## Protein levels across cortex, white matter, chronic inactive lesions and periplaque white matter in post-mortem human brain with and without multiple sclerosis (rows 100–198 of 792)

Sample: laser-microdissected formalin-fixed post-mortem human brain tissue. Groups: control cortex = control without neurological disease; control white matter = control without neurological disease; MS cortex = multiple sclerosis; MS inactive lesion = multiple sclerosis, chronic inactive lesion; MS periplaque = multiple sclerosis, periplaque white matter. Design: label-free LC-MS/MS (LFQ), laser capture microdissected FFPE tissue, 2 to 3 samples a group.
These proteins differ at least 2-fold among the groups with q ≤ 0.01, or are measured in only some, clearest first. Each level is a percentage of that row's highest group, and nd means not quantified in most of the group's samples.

| gene | protein id | name | control cortex | control white matter | MS cortex | MS inactive lesion | MS periplaque |
| --- | --- | --- | --- | --- | --- | --- | --- |
| DMXL2 | Q8TDJ6 | DmX-like protein 2 | 100 | 15 | 89 | 5 | 9 |
| GRK2 | P25098 | Beta-adrenergic receptor kinase 1 | 100 | 7 | 82 | 9 | 13 |
| PLEKHB1 | Q9UF11 | Pleckstrin homology domain-containing family B member 1 | 7 | 100 | 6 | 11 | 93 |
| L1CAM | P32004 | Neural cell adhesion molecule L1 | 100 | 5 | 92 | 3 | 6 |
| PLP1 | P60201 | Myelin proteolipid protein | 11 | 100 | 8 | 11 | 83 |
| CASKIN1 | Q8WXD9 | Caskin-1 | 100 | 15 | 91 | 3 | 3 |
| TTC7B | Q86TV6 | Tetratricopeptide repeat protein 7B | 100 | 7 | 52 | nd | 6 |
| RHOG | P84095 | Rho-related GTP-binding protein RhoG | 10 | 100 | 13 | 17 | 76 |
| PIP4K2A | P48426 | Phosphatidylinositol 5-phosphate 4-kinase type-2 alpha | 17 | 94 | 18 | 6 | 100 |
| GABBR1 | Q9UBS5 | Gamma-aminobutyric acid type B receptor subunit 1 | 61 | 5 | 100 | nd | nd |
| WDR7 | Q9Y4E6 | WD repeat-containing protein 7 | 100 | 18 | 89 | 4 | 8 |
| GLTP | Q9NZD2 | Glycolipid transfer protein | 7 | 100 | 6 | nd | 77 |
| PMP2 | P02689 | Myelin P2 protein | 4 | 100 | 5 | 35 | 80 |
| WASF1 | Q92558 | Actin-binding protein WASF1 | 64 | 14 | 100 | 3 | 14 |
| PLEC | Q15149 | Plectin | 9 | 19 | 10 | 100 | 34 |
| HSPA2 | P54652 | Heat shock-related 70 kDa protein 2 | 12 | 99 | 12 | 54 | 100 |
| SCN2A | Q99250 | Sodium channel protein type 2 subunit alpha | 97 | 8 | 100 | 6 | 4 |
| SLC8A2 | Q9UPR5 | Sodium/calcium exchanger 2 | 100 | 32 | 100 | 4 | 14 |
| G3BP2 | Q9UN86 | Ras GTPase-activating protein-binding protein 2 | 92 | 6 | 100 | 8 | 7 |
| DLGAP1 | O14490 | Disks large-associated protein 1 | 73 | 7 | 100 | nd | 5 |
| SEPTIN10 | Q9P0V9 | Septin-10 | 6 | 100 | 8 | 95 | 72 |
| TPPP3 | Q9BW30 | Tubulin polymerization-promoting protein family member 3 | 8 | 61 | 8 | 100 | 50 |
| SYN1 | P17600 | Synapsin-1 | 88 | 12 | 100 | 6 | 13 |
| MSN | P26038 | Moesin | 9 | 29 | 10 | 100 | 36 |
| ROGDI | Q9GZN7 | Protein rogdi homolog | 100 | 21 | 85 | 7 | 20 |
| IGSF8 | Q969P0 | Immunoglobulin superfamily member 8 | 86 | 100 | 97 | 11 | 66 |
| KCTD16 | Q68DU8 | BTB/POZ domain-containing protein KCTD16 | 100 | 6 | 66 | nd | 12 |
| ATP8A1 | Q9Y2Q0 | Phospholipid-transporting ATPase IA | 100 | 14 | 98 | 2 | 9 |
| HAPLN2 | Q9GZV7 | Hyaluronan and proteoglycan link protein 2 | 8 | 100 | 10 | 4 | 70 |
| SLC44A1 | Q8WWI5 | Choline transporter-like protein 1 | 9 | 100 | 7 | 6 | 64 |
| SEPTIN5 | Q99719 | Septin-5 | 100 | 26 | 100 | 9 | 19 |
| C4A | P0C0L4 | Complement C4-A | 9 | 28 | 6 | 100 | 42 |
| FARSA | Q9Y285 | Phenylalanine--tRNA ligase alpha subunit | 100 | 11 | 93 | 7 | 13 |
| SEPTIN4 | O43236 | Septin-4 | 19 | 100 | 19 | 7 | 67 |
| TAGLN2 | P37802 | Transgelin-2 | 4 | 10 | 5 | 100 | 25 |
| INF2 | Q27J81 | Inverted formin-2 | 19 | 100 | 17 | 9 | 87 |
| JCHAIN | P01591 | Immunoglobulin J chain | nd | 5 | 5 | 100 | 29 |
| CD9 | P21926 | CD9 antigen | 9 | 100 | 9 | 10 | 52 |
| FARSB | Q9NSD9 | Phenylalanine--tRNA ligase beta subunit | 99 | 25 | 100 | 8 | 18 |
| MADD | Q8WXG6 | MAP kinase-activating death domain protein | 100 | 9 | 74 | 5 | nd |
| ITGB4 | P16144 | Integrin beta-4 | 6 | 33 | 10 | 100 | 40 |
| MFN2 | O95140 | Mitofusin-2 | 100 | 7 | 99 | 11 | 6 |
| TAX1BP3 | O14907 | Tax1-binding protein 3 | 9 | 70 | 16 | 100 | 84 |
| DPP6 | P42658 | A-type potassium channel modulatory protein DPP6 | 100 | 31 | 94 | 6 | 13 |
| IGLC3/IGLC2/IGLC6/… | P0DOY3 | Immunoglobulin lambda constant 3 | 9 | 15 | 11 | 100 | 51 |
| VPS51 | Q9UID3 | Vacuolar protein sorting-associated protein 51 homolog | 100 | 27 | 93 | 7 | 36 |
| OGT | O15294 | UDP-N-acetylglucosamine--peptide N-acetylglucosaminyltransferase 110 kDa subunit | 100 | 22 | 53 | 6 | 9 |
| AKR1C3 | P42330 | Aldo-keto reductase family 1 member C3 | 8 | 13 | 6 | 100 | 36 |
| RHOB | P62745 | Rho-related GTP-binding protein RhoB | 43 | 100 | 40 | 8 | 57 |
| PLCD1 | P51178 | 1-phosphatidylinositol 4,5-bisphosphate phosphodiesterase delta-1 | 9 | 15 | 11 | 100 | 46 |
| FBXL16 | Q8N461 | F-box/LRR-repeat protein 16 | 100 | 26 | 68 | nd | 7 |
| AGT | P01019 | Angiotensinogen | 22 | 69 | 6 | 100 | 63 |
| SDSL | Q96GA7 | Serine dehydratase-like | 8 | 18 | 8 | 100 | 48 |
| NCS1 | P62166 | Neuronal calcium sensor 1 | 100 | 11 | 38 | 3 | 2 |
| PHF24 | Q9UPV7 | PHD finger protein 24 | 88 | 26 | 100 | 7 | 14 |
| GSN | P06396 | Gelsolin | 15 | 96 | 17 | 92 | 100 |
| MAP2 | P11137 | Microtubule-associated protein 2 | 95 | 10 | 100 | 3 | 4 |
| RNPEP | Q9H4A4 | Aminopeptidase B | 11 | 34 | 6 | 100 | 25 |
| NUMA1 | Q14980 | Nuclear mitotic apparatus protein 1 | 9 | 100 | 16 | nd | 89 |
| MAG | P20916 | Myelin-associated glycoprotein | 11 | 100 | 8 | 6 | 80 |
| FMNL2 | Q96PY5 | Formin-like protein 2 | 12 | 81 | 14 | 17 | 100 |
| GPHN | Q9NQX3 | Gephyrin | 100 | 31 | 91 | 11 | 10 |
| DLG2 | Q15700 | Disks large homolog 2 | 90 | 19 | 100 | 9 | 25 |
| CRYL1 | Q9Y2S2 | Lambda-crystallin homolog | 12 | 53 | 13 | 100 | 47 |
| DDAH2 | O95865 | Putative hydrolase DDAH2 | 14 | 57 | 13 | 100 | 55 |
| RSPH4A | Q5TD94 | Radial spoke head protein 4 homolog A | 11 | 91 | 11 | 37 | 100 |
| CAPG | P40121 | Macrophage-capping protein | 12 | 24 | 10 | 100 | 48 |
| DTNA/DTNB | Q9Y4J8 | Dystrobrevin alpha | 9 | 3 | 12 | 100 | 28 |
| PLCL1 | Q15111 | Inactive phospholipase C-like protein 1 | 19 | 100 | 13 | 11 | 67 |
| PGM2 | Q96G03 | Phosphopentomutase | 9 | 14 | 9 | 100 | 17 |
| LGALS3BP | Q08380 | Galectin-3-binding protein | 18 | 78 | 10 | 26 | 100 |
| SHMT1 | P34896 | Serine hydroxymethyltransferase, cytosolic | 7 | 26 | nd | 100 | 36 |
| CPM | P14384 | Carboxypeptidase M | 7 | 100 | 6 | 11 | 74 |
| HSPB6 | O14558 | Heat shock protein beta-6 | 8 | 8 | 10 | 100 | 45 |
| FGF1 | P05230 | Fibroblast growth factor 1 | 17 | 87 | 12 | 100 | 74 |
| SRGAP3 | O43295 | SLIT-ROBO Rho GTPase-activating protein 3 | 3 | 100 | 13 | 15 | 5 |
| FAHD1 | Q6P587 | Oxaloacetate tautomerase FAHD1, mitochondrial | 100 | 22 | 88 | nd | 11 |
| PHYHD1 | Q5SRE7 | Phytanoyl-CoA dioxygenase domain-containing protein 1 | nd | 28 | 5 | 100 | 37 |
| VGF | O15240 | Neurosecretory protein VGF | 100 | 8 | 83 | nd | nd |
| CAPN2 | P17655 | Calpain-2 catalytic subunit | 14 | 33 | 12 | 100 | 48 |
| AKR1D1 | P51857 | Aldo-keto reductase family 1 member D1 | 5 | 22 | 5 | 100 | 38 |
| LLGL1 | Q15334 | Lethal(2) giant larvae protein homolog 1 | 14 | 88 | 17 | 60 | 100 |
| ADAM10 | O14672 | Disintegrin and metalloproteinase domain-containing protein 10 | 12 | 100 | 14 | 23 | 96 |
| TPRG1L | Q5T0D9 | Tumor protein p63-regulated gene 1-like protein | 100 | 9 | 99 | nd | 5 |
| MYH14 | Q7Z406 | Myosin-14 | 10 | 91 | 26 | 76 | 100 |
| VCAN | P13611 | Versican core protein | 15 | 99 | 13 | 30 | 100 |
| PTPRS | Q13332 | Receptor-type tyrosine-protein phosphatase S | 100 | 73 | 76 | 9 | 43 |
| MVP | Q14764 | Major vault protein | 4 | 100 | 4 | 6 | 57 |
| ITGA6 | P23229 | Integrin alpha-6 | 15 | 40 | 13 | 100 | 42 |
| HNMT | P50135 | Histamine N-methyltransferase | 9 | 31 | 8 | 100 | 40 |
| GDAP1L1 | Q96MZ0 | Ganglioside-induced differentiation-associated protein 1-like 1 | 100 | 30 | 73 | 11 | 17 |
| BGN | P21810 | Biglycan | nd | 9 | 3 | 100 | 21 |
| GGT7 | Q9UJ14 | Glutathione hydrolase 7 | 100 | 11 | 99 | nd | nd |
| PLXNB1 | O43157 | Plexin-B1 | 8 | 48 | 12 | 100 | 73 |
| PSAT1 | Q9Y617 | Phosphoserine aminotransferase | 12 | 31 | 13 | 100 | 54 |
| MPST | P25325 | 3-mercaptopyruvate sulfurtransferase | 19 | 86 | 14 | 100 | 95 |
| SLC4A4 | Q9Y6R1 | Electrogenic sodium bicarbonate cotransporter 1 | 99 | 19 | 100 | 6 | 28 |
| MARCKSL1 | P49006 | MARCKS-related protein | 16 | 100 | 15 | 35 | 90 |
| ANXA4 | P09525 | Annexin A4 | 7 | 22 | 9 | 100 | 29 |